## Ubiquitination sites in human TMD8 lymphoma cells after chemical-genetic CSK inhibition

These TMD8 diffuse large B-cell lymphoma cells express CSK carrying a T266G gatekeeper mutation. The mutation enlarges the ATP pocket so that the bulky analogue 3-IB-PP1 inhibits the engineered kinase selectively. CSK normally restrains Src-family kinases such as LYN and HCK. Cells received 3-IB-PP1 for 5 or 15 minutes or DMSO, and diglycine-remnant peptides marking ubiquitinated lysines were enriched.

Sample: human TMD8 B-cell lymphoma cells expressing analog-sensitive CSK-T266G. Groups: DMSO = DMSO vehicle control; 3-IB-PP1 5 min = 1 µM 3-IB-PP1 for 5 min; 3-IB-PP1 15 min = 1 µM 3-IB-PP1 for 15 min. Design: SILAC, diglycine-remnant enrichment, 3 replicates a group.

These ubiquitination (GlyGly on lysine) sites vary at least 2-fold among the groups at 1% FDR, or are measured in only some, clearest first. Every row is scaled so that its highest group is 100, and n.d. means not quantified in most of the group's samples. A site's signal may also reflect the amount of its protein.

| Gene | Site | Protein id | Description | DMSO | 3-IB-PP1 5 min | 3-IB-PP1 15 min |
| --- | --- | --- | --- | --- | --- | --- |
| SLC4A7 | K34 | Q9Y6M7 | Sodium bicarbonate cotransporter 3 | 6 | 100 | 4 |
| LYN | K40 | P07948 | Tyrosine-protein kinase Lyn | 9 | 100 | 24 |
| LYN | K162 | P07948 | Tyrosine-protein kinase Lyn | 11 | 100 | 53 |
| HCK | K124 | P08631 | Tyrosine-protein kinase HCK | 7 | 100 | 16 |
| LYN | K20 | P07948 | Tyrosine-protein kinase Lyn | 17 | 100 | 36 |
| EPN2 | K135 | O95208 | Epsin-2 | 14 | 100 | 60 |
| HCK | K28 | P08631 | Tyrosine-protein kinase HCK | 20 | 100 | 77 |
| HCK | K147 | P08631 | Tyrosine-protein kinase HCK | 13 | 100 | 64 |
| PSTPIP2 | K299 | Q9H939 | Proline-serine-threonine phosphatase-interacting protein 2 | 8 | 100 | 56 |
| HCK | K60 | P08631 | Tyrosine-protein kinase HCK | 27 | 100 | 57 |
| HCK | K326 | P08631 | Tyrosine-protein kinase HCK | 12 | 100 | 54 |
| LYN | K338 | P07948 | Tyrosine-protein kinase Lyn | 13 | 100 | 56 |
| CD79B | K219 | P40259 | B-cell antigen receptor complex-associated protein beta chain | 42 | 100 | 60 |
| SIT1 | K147 | Q9Y3P8 | Signaling threshold-regulating transmembrane adapter 1 | 42 | 100 | 96 |
| CD79A | K225 | P11912 | B-cell antigen receptor complex-associated protein alpha chain | 48 | 100 | 64 |

The changed sites concentrate on LYN and HCK and peak at 5 minutes, and several of them have largely fallen back by 15 minutes. The B-cell receptor subunits CD79A and CD79B and the adapter SIT1 also gain ubiquitinated sites. This response is transient and is seen in an engineered line.